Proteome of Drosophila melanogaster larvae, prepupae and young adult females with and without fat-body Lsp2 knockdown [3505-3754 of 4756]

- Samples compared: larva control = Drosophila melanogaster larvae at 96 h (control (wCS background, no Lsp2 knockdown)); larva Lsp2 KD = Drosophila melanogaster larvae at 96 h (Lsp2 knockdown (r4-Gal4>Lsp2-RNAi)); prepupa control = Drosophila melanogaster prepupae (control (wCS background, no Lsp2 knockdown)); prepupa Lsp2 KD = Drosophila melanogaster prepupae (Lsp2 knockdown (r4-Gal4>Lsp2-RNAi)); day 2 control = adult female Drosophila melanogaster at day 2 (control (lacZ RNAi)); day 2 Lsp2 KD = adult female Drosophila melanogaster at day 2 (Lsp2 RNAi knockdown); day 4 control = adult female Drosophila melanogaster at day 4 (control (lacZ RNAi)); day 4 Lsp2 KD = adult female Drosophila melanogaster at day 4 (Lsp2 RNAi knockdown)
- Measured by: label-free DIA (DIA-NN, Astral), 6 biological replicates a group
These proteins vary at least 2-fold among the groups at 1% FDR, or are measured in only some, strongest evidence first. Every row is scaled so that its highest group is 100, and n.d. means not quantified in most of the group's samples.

| gene name | description | larva control | larva Lsp2 KD | prepupa control | prepupa Lsp2 KD | day 2 control | day 2 Lsp2 KD | day 4 control | day 4 Lsp2 KD |
| --- | --- | --- | --- | --- | --- | --- | --- | --- | --- |
| botv | Exostosin-3 | 48 | n.d. | 92 | 100 | 49 | 53 | 46 | 51 |
| Polr1G | Uncharacterized protein, isoform D | 100 | 100 | 80 | 82 | 59 | 55 | 42 | 42 |
| Pc | Polycomb group protein Pc | n.d. | n.d. | 33 | 31 | 100 | 81 | 69 | 71 |
| Ephrin | Ephrin | n.d. | n.d. | 100 | 93 | 25 | 27 | 22 | 20 |
| NP15.6 | NADH dehydrogenase [ubiquinone] 1 beta subcomplex subunit 11, mitochondrial | 70 | 82 | 57 | 42 | 86 | 93 | 93 | 100 |
| Atg4a | Cysteine protease | 74 | 54 | 83 | 100 | 67 | 76 | 51 | 49 |
| Dmel\CG11891 | AT27361p | n.d. | n.d. | 49 | 50 | 95 | 100 | 56 | 50 |
| or | Adaptor protein complex AP-3 small chain sigma3 | 87 | 49 | 86 | 100 | 42 | 46 | 47 | 44 |
| SF2 | LD40489p | 52 | 49 | 100 | 87 | 88 | 95 | 92 | 94 |
| Dmel\CG34117 | Protein FMC1 homolog | 52 | 52 | 63 | 65 | 48 | 49 | 100 | 99 |
| Fum2 | fumarate hydratase | 78 | 100 | 35 | 37 | 49 | 63 | 66 | 66 |
| Pnn | Pinin, isoform B | 87 | 100 | 39 | 42 | 72 | 67 | 73 | 80 |
| Cds | Phosphatidate cytidylyltransferase, photoreceptor-specific | 100 | 59 | 36 | 37 | 33 | 41 | 43 | 41 |
| Dmel\CG32523 | trypsin | n.d. | n.d. | n.d. | n.d. | 27 | 64 | 100 | 75 |
| CSN8 | COP9 signalosome complex subunit 8 | 100 | 93 | 67 | 67 | 53 | 54 | 50 | 49 |
| Dmel\CG10051 | FXNA-like protease | 94 | 100 | 37 | 33 | n.d. | n.d. | n.d. | n.d. |
| lectin-28C | Lectin type C | n.d. | n.d. | 100 | 62 | 89 | 53 | 60 | 41 |
| chk | Chaski, isoform A | n.d. | n.d. | 47 | 44 | 98 | 100 | 81 | 74 |
| CG6934 | Uncharacterized protein, isoform C | n.d. | n.d. | n.d. | 32 | 91 | 82 | 100 | 99 |
| noi | Splicing factor 3A subunit 3 | 49 | 61 | 50 | 53 | 90 | 91 | 92 | 100 |
| Duox | Dual oxidase | 86 | 95 | 100 | 99 | 44 | 44 | 54 | 48 |
| Iyd | Iodotyrosine deiodinase | 100 | 75 | n.d. | n.d. | 91 | 98 | 49 | 42 |
| mRpL36 | Ribosomal protein | n.d. | 52 | 46 | 35 | 74 | 72 | 100 | 81 |
| MP1 | Melanization protease 1 | 56 | 42 | 100 | 93 | 78 | 64 | 71 | 63 |
| CG15675 | GM01014p | n.d. | n.d. | 17 | 100 | n.d. | n.d. | n.d. | n.d. |
| Dmel\CG13658 | CHK kinase-like domain-containing protein | n.d. | n.d. | 100 | 92 | 33 | 38 | 41 | 43 |
| alpha-Man-Ia | Mannosyl-oligosaccharide alpha-1,2-mannosidase IA | 54 | 49 | 53 | 47 | 100 | 82 | 92 | 93 |
| gukh | Wiskott-Aldrich syndrome protein family member | n.d. | n.d. | 36 | 57 | 89 | 84 | 91 | 100 |
| coil | Coilin | n.d. | 43 | 100 | 71 | 46 | 52 | 64 | 62 |
| lectin-24Db | HL05328p | n.d. | n.d. | 57 | 35 | 100 | 98 | 81 | 72 |
| Ntan1 | N-terminal amidohydrolase 1, isoform C | n.d. | n.d. | 46 | 60 | 100 | 98 | 82 | 79 |
| NHP2 | H/ACA ribonucleoprotein complex subunit 2 | 32 | n.d. | 100 | 92 | 98 | 85 | 79 | 77 |
| Dmel\CG3500 | Protein TEX261 | n.d. | n.d. | 100 | 75 | 40 | 36 | 39 | 32 |
| Dmel\CG4839 | cGMP-dependent protein kinase | 100 | 86 | 38 | 31 | n.d. | n.d. | n.d. | n.d. |
| Dmel\CG6040 | Serine-rich adhesin for platelets | 49 | 50 | 53 | 53 | 97 | 95 | 99 | 100 |
| Dmel\CG18549 | UNC93-like protein MFSD11 | 52 | 44 | 92 | 100 | 50 | 56 | 73 | 72 |
| Dmel\CG5805 | GH22160p | 75 | 94 | 49 | 59 | 88 | 94 | 95 | 100 |
| MrgBP | MRG/MORF4L binding protein | 99 | 75 | 95 | 100 | 33 | 44 | 50 | 52 |
| Cpr72Ec | Cuticular protein 72Ec | n.d. | n.d. | n.d. | n.d. | 100 | 84 | 60 | 67 |
| Dmel\CG4041 | LD42868p | 47 | 45 | 91 | 95 | 100 | 93 | 91 | 93 |
| Acat2 | acetyl-CoA C-acetyltransferase | 50 | 55 | 100 | 84 | 74 | 74 | 71 | 79 |
| Sip1 | GH04176p | 51 | 46 | 95 | 77 | 81 | 100 | 74 | 81 |
| c-SP48 | GH06673p | n.d. | n.d. | 28 | 36 | 100 | 89 | 51 | 47 |
| Cht7 | Chitinase 7 | 100 | 80 | 66 | 54 | 64 | 61 | 49 | 53 |
| Dmel\CG4291 | FI17537p1 | 41 | 46 | 69 | 73 | 100 | 90 | 67 | 69 |
| Lrp4 | IP21864p | n.d. | n.d. | 27 | n.d. | 100 | 90 | 77 | 78 |
| Prp16 | RNA helicase | 100 | 93 | 75 | 71 | 39 | 47 | 55 | 57 |
| Dmel\CG7049 | Sulfatase-modifying factor enzyme domain-containing protein | 52 | 48 | 97 | 100 | 36 | 38 | 80 | 85 |
| Dmel\CG17982 | FI06457p | 72 | 58 | 100 | 94 | 50 | 50 | 71 | 67 |
| Dmel\CG9915 | Uncharacterized protein, isoform B | 72 | 100 | 51 | 57 | 35 | 32 | 34 | 34 |
| Dmel\CG8607 | Uncharacterized protein | n.d. | n.d. | 44 | 47 | 100 | 95 | 83 | 90 |
| His2Av | Histone H2A.v | 79 | 82 | 55 | 46 | 89 | 88 | 96 | 100 |
| hpo | Serine/threonine-protein kinase hippo | 51 | 48 | 72 | 77 | 88 | 92 | 100 | 91 |
| BEST:LD10347 | LD10347p | 39 | 43 | 73 | 100 | 76 | 77 | 57 | 58 |
| Xpac | DNA repair protein complementing XP-A cells homolog | n.d. | n.d. | 100 | 70 | n.d. | 23 | n.d. | n.d. |
| Hmgs | Hydroxymethylglutaryl-CoA synthase | 61 | 70 | 81 | 100 | 43 | 40 | 67 | 51 |
| CG5356 | U6 snRNA-associated Sm-like protein LSm4 | 87 | 79 | 100 | 87 | 52 | 51 | 46 | 45 |
| trsn | Translin | 61 | 63 | 100 | 95 | 48 | 52 | 63 | 64 |
| U2af38 | Splicing factor U2af 38 kDa subunit | 95 | 70 | 100 | 93 | 48 | 49 | 49 | 55 |
| Tdh | L-threonine 3-dehydrogenase, mitochondrial | n.d. | n.d. | 55 | 42 | 74 | 84 | 100 | 98 |
| Ctps | CTP synthase | 88 | 100 | 47 | 45 | 79 | 80 | 62 | 60 |
| Hmbs | hydroxymethylbilane synthase | 97 | 100 | 61 | 63 | 67 | 66 | 49 | 52 |
| Myo28B1 | Myosin 28B1, isoform B | 59 | 100 | 32 | 59 | 26 | 32 | 20 | 29 |
| Dmel\CG31098 | CHK kinase-like domain-containing protein | 79 | 100 | 65 | 58 | 45 | 45 | 54 | 53 |
| Swip-1 | EF-hand domain-containing protein D2 homolog | 41 | 43 | 92 | 82 | 97 | 77 | 100 | 73 |
| clos | Closca | n.d. | n.d. | n.d. | n.d. | 100 | 75 | 54 | 33 |
| Lk6 | non-specific serine/threonine protein kinase | 82 | 100 | 47 | 48 | 55 | 55 | 56 | 52 |
| Dmel\CG5510 | RE50040p | 54 | 46 | 85 | 100 | 73 | 78 | 59 | 64 |
| dMPC2 | Mitochondrial pyruvate carrier | n.d. | n.d. | 30 | 29 | 37 | 64 | 100 | 89 |
| Timp | Tissue inhibitor of metalloproteinase | n.d. | 80 | 43 | 34 | 92 | 85 | 100 | 97 |
| Hsc70-2 | Heat shock 70 kDa protein cognate 2 | n.d. | n.d. | 27 | n.d. | 100 | 81 | 74 | 58 |
| Tsp42Eg | Tetraspanin | n.d. | 100 | 24 | 76 | n.d. | n.d. | n.d. | n.d. |
| NM_140022.1 | Ubiquitin-protein ligase E3B | 56 | 55 | 42 | 40 | 82 | 78 | 100 | 99 |
| UQCR-11 | Cytochrome b-c1 complex subunit 6 | 59 | 78 | 45 | 40 | 81 | 100 | 85 | 92 |
| Tmf | FI19713p1 | 83 | 53 | 100 | 95 | 50 | 51 | 54 | 50 |
| Dmel\CG33966 | CRAL-TRIO domain-containing protein | 100 | 88 | 43 | 35 | n.d. | n.d. | n.d. | n.d. |
| PeriA | LD20793p | 56 | 46 | 100 | 56 | 87 | 87 | 69 | 81 |
| CCG31673 | Glyoxylate reductase/hydroxypyruvate reductase | 54 | 50 | 36 | 34 | 74 | 47 | 100 | 69 |
| fidipidine | Coiled-coil domain-containing protein 93 | 47 | n.d. | 68 | 66 | 100 | 94 | 87 | 86 |
| Dmel\CG1317 | RING-type E3 ubiquitin transferase | n.d. | n.d. | 100 | 92 | 32 | 49 | 78 | 72 |
| CG5707-RA | MIP21537p | 100 | 81 | 49 | 45 | 70 | 78 | 52 | 50 |
| Gyg | glycogenin glucosyltransferase | 72 | 47 | 100 | 64 | 45 | 47 | 46 | 47 |
| CG5543 | Gastrulation defective protein 1 homolog | 45 | n.d. | 79 | 66 | 78 | 73 | 86 | 100 |
| Dmel\CG17508 | RE41154p1 | n.d. | n.d. | 37 | 44 | 79 | 100 | 50 | 70 |
| Bet3 | Trafficking protein particle complex subunit | 100 | 92 | 85 | 89 | 42 | 49 | 48 | 50 |
| Cisd | CDGSH iron-sulfur domain protein | 100 | 86 | 56 | 36 | 61 | 75 | 82 | 90 |
| Surf6 | Surfeit locus protein 6 homolog | 84 | 100 | 49 | 44 | 42 | 42 | 44 | 45 |
| pll | Serine/threonine-protein kinase pelle | 65 | 91 | 87 | 100 | 55 | 59 | 40 | 37 |
| Grip71 | Grip71 | 95 | 100 | 51 | 62 | n.d. | n.d. | n.d. | 23 |
| bun | Protein bunched, class 2/F/G isoform | 27 | n.d. | 97 | 99 | 95 | 95 | 93 | 100 |
| Trs31 | Trafficking protein particle complex subunit 5 | 53 | 44 | 68 | 58 | 100 | 100 | 97 | 89 |
| Dmel\CG6034 | Amine oxidase domain-containing protein | n.d. | n.d. | 34 | n.d. | 48 | 56 | 100 | 65 |
| Klp59D | FI21273p1 | 100 | 100 | 16 | n.d. | n.d. | n.d. | n.d. | n.d. |
| Osbp | Oxysterol-binding protein | 47 | 59 | 57 | 100 | 73 | 65 | 61 | 62 |
| Abca3 | ATP binding cassette subfamily A, isoform C | 100 | 67 | 42 | 35 | 49 | 49 | 55 | 60 |
| anon-37B-2 | Calcium load-activated calcium channel | 100 | 99 | 56 | 49 | 50 | 55 | 59 | 53 |
| Dmel\CG10898 | LD28119p | 85 | 100 | 91 | 87 | 57 | 55 | 48 | 49 |
| CG1218 | Histone PARylation factor 1-like | 100 | 91 | 86 | 90 | 45 | 48 | 63 | 66 |
| Fis1 | Mitochondrial fission 1 protein | 96 | 100 | 65 | 72 | 49 | 53 | 49 | 54 |
| IntS10 | Integrator complex subunit 10 | 42 | n.d. | 95 | 100 | 50 | 40 | 50 | 43 |
| cg11777 | Peptidyl-prolyl cis-trans isomerase | 100 | 98 | 87 | 78 | 40 | 41 | 62 | 60 |
| ea | Serine protease ea | 77 | 65 | 100 | 85 | 43 | 45 | 52 | 58 |
| TAF1B | TATA box-binding protein-associated factor RNA polymerase I subunit B | 100 | n.d. | 55 | 56 | 26 | 34 | 26 | 29 |
| Rfk | Putative riboflavin kinase | 62 | 58 | 35 | 44 | 100 | 91 | 86 | 77 |
| Ugt35A1 | LD21102p | 59 | 64 | 86 | 100 | 42 | 61 | 48 | 64 |
| Tmem131 | Transmembrane protein 131 homolog | n.d. | n.d. | 85 | 100 | 52 | 47 | 51 | 50 |
| Dmel\CG9667 | RE31520p | 35 | 48 | 57 | 50 | 86 | 78 | 96 | 100 |
| PIG-K | Putative GPI-anchor transamidase | n.d. | n.d. | 48 | 50 | 100 | 97 | 90 | 97 |
| wg | Protein wingless | n.d. | n.d. | 91 | 100 | n.d. | 23 | 26 | 20 |
| NFAT | NFAT nuclear factor, isoform B | n.d. | n.d. | 100 | 93 | 50 | 50 | 36 | 26 |
| Upf2 | RE04053p | 55 | 49 | 62 | 58 | 96 | 100 | 96 | 87 |
| Bin1 | Histone deacetylase complex subunit SAP18 | 53 | 73 | 43 | 40 | 100 | 94 | 83 | 84 |
| IntS14 | Integrator complex subunit 14 | 99 | 100 | 72 | 79 | 47 | 49 | 59 | 56 |
| Pi3K21B | Pi3K21B, isoform B | 64 | 36 | 83 | 100 | 84 | 73 | 83 | 80 |
| Dmel\CG16799 | lysozyme | 78 | 100 | 35 | 64 | 37 | 48 | 26 | 45 |
| Gfr | GDP-fucose transporter, Golgi | n.d. | n.d. | 100 | 96 | 21 | 22 | 28 | 24 |
| Tmem186 | Transmembrane protein 186 | n.d. | n.d. | 42 | 43 | 76 | 82 | 100 | 90 |
| Dmel\CG5555 | BRCA1-associated protein | 56 | 44 | 100 | 85 | 48 | 53 | 52 | 50 |
| fs(1)N | EG:8D8.1 protein | n.d. | n.d. | n.d. | n.d. | 100 | 67 | 58 | 33 |
| Hsc70-1 | Heat shock 70 kDa protein cognate 1 | 86 | 100 | 30 | 49 | 68 | 54 | 74 | 57 |
| psq | Pipsqueak, isoform N | 87 | 86 | 100 | 96 | 50 | 53 | 54 | 56 |
| mkg-p | GH05885p | 51 | 51 | 45 | 39 | 100 | 100 | 71 | 73 |
| red | LD22649p | 82 | 86 | 49 | 49 | 99 | 100 | 72 | 78 |
| scramb2 | Phospholipid scramblase | n.d. | n.d. | 53 | 43 | 96 | 94 | 97 | 100 |
| l(2)k14505 | Lethal (2) k14505, isoform A | 93 | 78 | 89 | 100 | 46 | 45 | 98 | 92 |
| PTPMT1 | Phosphatidylglycerophosphatase and protein-tyrosine phosphatase 1 | 86 | 100 | 71 | 69 | 45 | 56 | 61 | 64 |
| mnb | Serine/threonine-protein kinase minibrain | 47 | 50 | 85 | 89 | 86 | 91 | 100 | 100 |
| Agpat2 | 1-acyl-sn-glycerol-3-phosphate acyltransferase | 79 | 69 | 57 | 100 | 59 | 60 | 39 | 38 |
| hoe1 | FI04465p | n.d. | n.d. | n.d. | 40 | 97 | 100 | 91 | 95 |
| cu | Nocturnin | 49 | n.d. | 54 | 55 | 90 | 100 | 78 | 82 |
| Cg17746 | protein-serine/threonine phosphatase | n.d. | n.d. | 45 | 36 | 68 | 75 | 86 | 100 |
| Ugt317A1 | RE07815p | 66 | 56 | 100 | 86 | 59 | 55 | 58 | 49 |
| anon-WO0140519.201 | LD40944p | 88 | 100 | 42 | 45 | 53 | 54 | 54 | 57 |
| Dmel\CG30094 | RE31204p | 100 | 97 | 41 | 45 | 48 | 48 | 41 | 40 |
| Dmel\CG14483 | GEO10187p1 | 71 | 37 | 56 | 43 | 100 | 99 | 78 | 83 |
| Gpdh1 | Glycerol-3-phosphate dehydrogenase [NAD(+)], cytoplasmic | 100 | 91 | 45 | 48 | 53 | 60 | 51 | 54 |
| Proc | Proctolin | n.d. | n.d. | 38 | 36 | 88 | 92 | 97 | 100 |
| CG9776 | Zinc finger matrin-type protein CG9776 | 76 | 100 | 60 | 89 | 45 | 42 | 49 | 55 |
| CG4646 | UPF0587 protein CG4646 | 49 | 60 | 73 | 74 | 100 | 84 | 63 | 65 |
| anon-WO0172774.52 | RH33377p | n.d. | n.d. | 52 | 42 | 92 | 95 | 100 | 94 |
| Alg13 | UDP-N-acetylglucosamine transferase subunit ALG13 | n.d. | n.d. | 27 | 49 | 100 | 82 | 71 | 65 |
| Pdh | Fat body protein 2 | n.d. | n.d. | n.d. | n.d. | 100 | 91 | 77 | 68 |
| Reps | RALBP1 associated Eps domain containing, isoform B | 66 | 50 | 78 | 73 | 91 | 85 | 97 | 100 |
| Dmel\CG46385 | polynucleotide adenylyltransferase | 89 | 100 | 62 | 97 | 46 | 49 | 59 | 66 |
| Indy | Protein I'm not dead yet | 51 | 43 | 58 | 44 | 68 | 58 | 100 | 81 |
| CG10500 | RE05944p | 75 | n.d. | 78 | 100 | 53 | 49 | 40 | 33 |
| HtrA2 | Serine protease HTRA2, mitochondrial | 62 | 77 | 48 | 48 | 90 | 100 | 86 | 88 |
| Fbxl4 | F box and leucine-rich-repeat gene 4 | n.d. | n.d. | 30 | 31 | 84 | 91 | 100 | 95 |
| l(3)72Dp | folate gamma-glutamyl hydrolase | n.d. | n.d. | 29 | 67 | 83 | 75 | 100 | 88 |
| Dmel\CG6295 | RE23868p | 100 | 32 | n.d. | n.d. | n.d. | n.d. | n.d. | n.d. |
| Bacc | Bacchus | 62 | 64 | 91 | 100 | 47 | 49 | 58 | 61 |
| Hr78 | Nuclear hormone receptor HR78 | n.d. | n.d. | 100 | 97 | 39 | 56 | 54 | 46 |
| Edc3 | Enhancer of mRNA-decapping protein 3 | 47 | n.d. | 97 | 100 | 65 | 63 | 66 | 64 |
| ATPsynO | ATP synthase subunit O, mitochondrial | 50 | 52 | 69 | 68 | 89 | 100 | 71 | 81 |
| YL-1 | Vacuolar protein sorting-associated protein 72 homolog | n.d. | n.d. | 51 | 29 | 96 | 100 | 80 | 89 |
| Set1 | Histone-lysine N-methyltransferase SETD1 | 100 | 92 | 41 | 46 | 49 | 36 | 40 | 39 |
| Dmel\CG30339 | RE54230p | 100 | 85 | 48 | 44 | n.d. | n.d. | n.d. | n.d. |
| Tip60 | Histone acetyltransferase Tip60 | 100 | n.d. | 70 | 52 | 32 | 45 | 28 | 34 |
| sds22 | Dynein axonemal assembly factor 1 homolog | 43 | n.d. | 94 | 100 | 53 | 57 | 59 | 61 |
| Dmel\CG6686 | LD23187p | 100 | 94 | 87 | 86 | 49 | 56 | 55 | 54 |
| Mgat1 | Alpha-1,3-mannosyl-glycoprotein 2-beta-N-acetylglucosaminyltransferase | 46 | n.d. | 100 | 97 | 79 | 83 | 63 | 62 |
| Dmel\CG10597 | Uncharacterized protein | 100 | 91 | 37 | 33 | n.d. | n.d. | n.d. | n.d. |
| enc | Encore, isoform E | 42 | n.d. | 58 | 47 | 82 | 74 | 95 | 100 |
| l(3)72Dr | folate gamma-glutamyl hydrolase | 75 | n.d. | 96 | 100 | 53 | 58 | 47 | 45 |
| Dmel\CG31809 | Uncharacterized protein, isoform B | n.d. | n.d. | 73 | 62 | 62 | 100 | 40 | 66 |
| Ance-3 | Angiotensin-converting enzyme | 33 | n.d. | n.d. | n.d. | 87 | 100 | 68 | 78 |
| Cyp4e1 | Probable cytochrome P450 4e1 | 36 | 44 | 38 | n.d. | 73 | 69 | 94 | 100 |
| Rpt6R | 26S proteasome regulatory subunit 8 | n.d. | n.d. | 100 | 91 | 42 | 42 | 46 | 47 |
| S6kII | Ribosomal protein S6 kinase II, isoform A | n.d. | 53 | 52 | 45 | 100 | 100 | 92 | 91 |
| Adss | Adenylosuccinate synthetase | 80 | 100 | 78 | 85 | 63 | 65 | 49 | 54 |
| Cog3 | Conserved oligomeric Golgi complex subunit 3 | 81 | 66 | 78 | 100 | 50 | 58 | 57 | 55 |
| Dmel\CG4630 | Uncharacterized protein, isoform B | 42 | 56 | 40 | 62 | 67 | 62 | 100 | 96 |
| Adcy1 | Adenylate cyclase 1 | 45 | 48 | 58 | 37 | 99 | 100 | 84 | 87 |
| mrva | Major facilitator superfamily domain-containing protein 1 | 63 | 100 | 45 | 63 | 63 | 67 | 41 | 41 |
| wat | Fatty acyl-CoA reductase wat | 42 | 47 | 79 | 66 | 75 | 86 | 100 | 94 |
| elB | Zinc finger protein Elbow | n.d. | n.d. | 42 | 35 | 100 | 91 | 87 | 94 |
| Dmel\CG13155 | Uncharacterized protein | n.d. | n.d. | 36 | n.d. | 72 | 42 | 100 | 74 |
| Dmel\CG4806 | LD27920p | 100 | 99 | 96 | 76 | 59 | 61 | 48 | 42 |
| Gpkow | FI23980p1 | 72 | 80 | 39 | 42 | 96 | 100 | 90 | 87 |
| His2A | Histone H2A | 75 | 85 | 38 | 36 | 64 | 100 | 59 | 60 |
| Dark | Apoptosome protein Dark | 100 | 72 | 70 | 99 | 48 | 53 | 42 | 45 |
| yl | Vitellogenin receptor Yl | n.d. | n.d. | n.d. | n.d. | 100 | 80 | 48 | 37 |
| CG7472 | FI13065p | n.d. | n.d. | 93 | 100 | 37 | 38 | 39 | 41 |
| mus101 | Mutagen-sensitive 101 | 58 | 71 | 78 | 100 | 34 | 45 | 34 | 35 |
| ABCG1 | SD03967p | n.d. | 100 | 36 | 48 | 57 | 54 | 81 | 65 |
| Mal-A4 | alpha-glucosidase | 91 | 100 | 32 | 25 | n.d. | n.d. | n.d. | n.d. |
| CG7601 | Dehydrogenase/reductase SDR family protein 7-like | 84 | 88 | 45 | 38 | 93 | 93 | 94 | 100 |
| Rga | Regulator of gene activity | 49 | 60 | 100 | 88 | 62 | 57 | 57 | 61 |
| Mob2 | MOB kinase activator-like 2 | n.d. | n.d. | 49 | 52 | 100 | 97 | 93 | 97 |
| ProRS-m | proline--tRNA ligase | n.d. | n.d. | 48 | 56 | 100 | 87 | 81 | 88 |
| mRpL3 | Large ribosomal subunit protein uL3m | 92 | 100 | 69 | 50 | 66 | 68 | 81 | 72 |
| Ptp61F | Tyrosine-protein phosphatase non-receptor type 61F | 79 | 100 | 75 | 73 | 49 | 57 | 52 | 54 |
| CG33091 | Uncharacterized protein, isoform A | n.d. | n.d. | n.d. | n.d. | 100 | 94 | 46 | 53 |
| PIG-H | IP07787p | n.d. | n.d. | 100 | 82 | 37 | 30 | 28 | 31 |
| EG:39E1.2 | Protein KTI12 homolog | 70 | 52 | 89 | 100 | 57 | 50 | 49 | 46 |
| endos | Endosulfine, isoform A | 56 | 49 | 87 | 94 | 100 | 89 | 86 | 83 |
| Alg7 | UDP-N-acetylglucosamine--dolichyl-phosphate N-acetylglucosaminephosphotransferase | 100 | 84 | 69 | 74 | 46 | 63 | 55 | 52 |
| Ctl2 | Choline transporter-like 2 | 85 | 78 | 66 | 100 | 47 | 49 | 71 | 70 |
| EG:BACR7A4.14 | EG:BACR7A4.14 protein | 69 | 82 | 49 | 61 | 65 | 57 | 100 | 66 |
| Hira | Protein HIRA homolog | 66 | n.d. | 90 | 100 | 34 | 40 | 36 | 37 |
| Ppt1 | Palmitoyl-protein thioesterase 1 | n.d. | n.d. | 57 | 51 | 83 | 88 | 95 | 100 |
| BcDNA:GH02340 | FI03949p | 56 | 53 | 100 | 89 | 50 | 50 | 46 | 43 |
| CSN1b | COP9 signalosome complex subunit 1b | 100 | 87 | 47 | 58 | 64 | 66 | 72 | 69 |
| bcn92 | LYR motif-containing protein 4 homolog | 43 | 67 | 54 | 70 | 85 | 85 | 100 | 99 |
| Hibadh | 3-hydroxyisobutyrate dehydrogenase, mitochondrial | 62 | 57 | 100 | 83 | 49 | 62 | 91 | 88 |
| Rfc37 | Replication factor C subunit 2 | 46 | n.d. | 100 | 99 | 53 | 45 | 49 | 44 |
| Nep6 | FI12805p | 85 | n.d. | 100 | 98 | 72 | 61 | 56 | 46 |
| Dmel\CG5989 | Uncharacterized protein, isoform C | n.d. | n.d. | 45 | 55 | 80 | 78 | 91 | 100 |
| mio | GATOR2 complex protein Mio | 84 | 100 | 68 | 67 | 46 | 61 | 49 | 55 |
| Dmel\CG9117 | Metallo-beta-lactamase domain-containing protein 1 | n.d. | n.d. | 72 | 100 | 38 | 39 | 42 | 33 |
| Tgi | Tondu-domain-containing growth inhibitor, isoform A | 100 | 86 | 51 | 57 | 57 | 39 | 38 | 38 |
| Polr3K | DNA-directed RNA polymerase subunit | n.d. | 100 | 25 | n.d. | 37 | 34 | 30 | 24 |
| betaTub56D | Tubulin beta-1 chain | 76 | 38 | 100 | 62 | 41 | 40 | 38 | 42 |
| Mocs3 | Adenylyltransferase and sulfurtransferase MOCS3 | n.d. | n.d. | 45 | 42 | 100 | 81 | 91 | 74 |
| Mob3 | MOB kinase activator-like 3 | n.d. | n.d. | 100 | 98 | 41 | 50 | 30 | 31 |
| Catsup | Protein catecholamines up | 72 | 50 | 76 | 100 | 39 | 36 | 41 | 38 |
| Spase25 | Signal peptidase complex subunit 2 | 62 | 46 | 100 | 90 | 68 | 78 | 70 | 71 |
| atl | Atlastin | 79 | 59 | 100 | 99 | 49 | 45 | 45 | 48 |
| m-cup | FI19351p1 | 86 | n.d. | n.d. | 100 | 23 | 24 | 17 | 19 |
| Hrb87F | Heterogeneous nuclear ribonucleoprotein 87F | 64 | 63 | 52 | 50 | 65 | 67 | 86 | 100 |
| Eip63E | Ecdysone-induced protein 63E, isoform N | n.d. | n.d. | 53 | 59 | 96 | 97 | 96 | 100 |
| pns | Pinstripe, isoform A | n.d. | n.d. | 49 | 53 | 100 | 98 | 80 | 85 |
| qua | Villin-like protein quail | 41 | n.d. | 100 | 63 | n.d. | 21 | n.d. | n.d. |
| Dmel\CG2260 | LD41718p | 98 | 94 | 83 | 100 | 47 | 47 | 38 | 35 |
| Mocs1 | Molybdenum cofactor biosynthesis protein 1 | n.d. | n.d. | 46 | 44 | 58 | 60 | 100 | 100 |
| wake | Wide awake | n.d. | n.d. | 47 | 54 | 96 | 100 | 78 | 83 |
| Dmel\CG5013 | Histone-arginine methyltransferase METTL23 | n.d. | n.d. | 100 | 85 | 65 | 60 | 28 | 41 |
| CG6108 | Uncharacterized protein, isoform O | 61 | 48 | 73 | 69 | 100 | 92 | 94 | 100 |
| X11L | X11L, isoform F | n.d. | n.d. | 43 | 41 | 96 | 100 | 88 | 82 |
| coa8 | COA8 family protein CG14806, mitochondrial | n.d. | n.d. | 27 | n.d. | 59 | 65 | 78 | 100 |
| eater | Eater | 98 | 77 | 100 | 84 | 59 | 66 | 49 | 57 |
| Dmel\CG1628 | Uncharacterized protein, isoform B | n.d. | 52 | 46 | 60 | 100 | 100 | 97 | 92 |
| Pmm2 | Phosphomannomutase | 43 | 41 | 90 | 100 | 98 | 88 | 80 | 70 |
| fwe | Calcium channel flower | n.d. | n.d. | 35 | 27 | 100 | 58 | 85 | 91 |
| AttA/AttB | Attacin-A | n.d. | n.d. | 34 | 100 | 28 | 34 | n.d. | n.d. |
| Dmel\CG7378 | Dual specificity protein phosphatase | 89 | 74 | 58 | 50 | 67 | 63 | 95 | 100 |
| Su(var)205 | Heterochromatin protein 1 | 53 | 50 | 50 | 48 | 100 | 84 | 93 | 98 |
| Ir31a | Ionotropic receptor 31a, isoform C | 100 | 94 | n.d. | n.d. | 63 | 43 | 41 | 30 |
| SCCRO3 | DCN1-like protein 3 | n.d. | n.d. | 98 | 100 | 33 | 46 | 41 | 39 |
| FBXL8 | FI05230p | 93 | 78 | 47 | 48 | 69 | 64 | 88 | 100 |
| gammaSnap2 | Gamma-soluble NSF attachment protein | n.d. | n.d. | n.d. | n.d. | 75 | 48 | 100 | 76 |
| Art8 | Arginine methyltransferase 8 | 45 | n.d. | 65 | 60 | 100 | 98 | 65 | 62 |
| Nep3 | Neprilysin-3 | 71 | 91 | 45 | 51 | 96 | 96 | 97 | 100 |
| Dmel\CG16986 | GEO12033p1 | 89 | 100 | 49 | 51 | 80 | 82 | 81 | 78 |
| Dmel\CG3246 | FI04421p | 98 | 93 | 87 | 100 | 83 | 76 | 55 | 49 |
| mad2 | Mitotic spindle assembly checkpoint protein MAD2A | n.d. | n.d. | 100 | 71 | 31 | 40 | 34 | 34 |
| adp | Adipose protein | 100 | 85 | 73 | 75 | 46 | 46 | 51 | 49 |
| Dmel\CG16965 | MIP16835p1 | n.d. | n.d. | n.d. | n.d. | 70 | 41 | 100 | 58 |
| SP99 | trypsin | n.d. | n.d. | n.d. | n.d. | 32 | 100 | 80 | 64 |
| aub | Protein aubergine | 51 | 100 | 48 | 14 | n.d. | n.d. | n.d. | n.d. |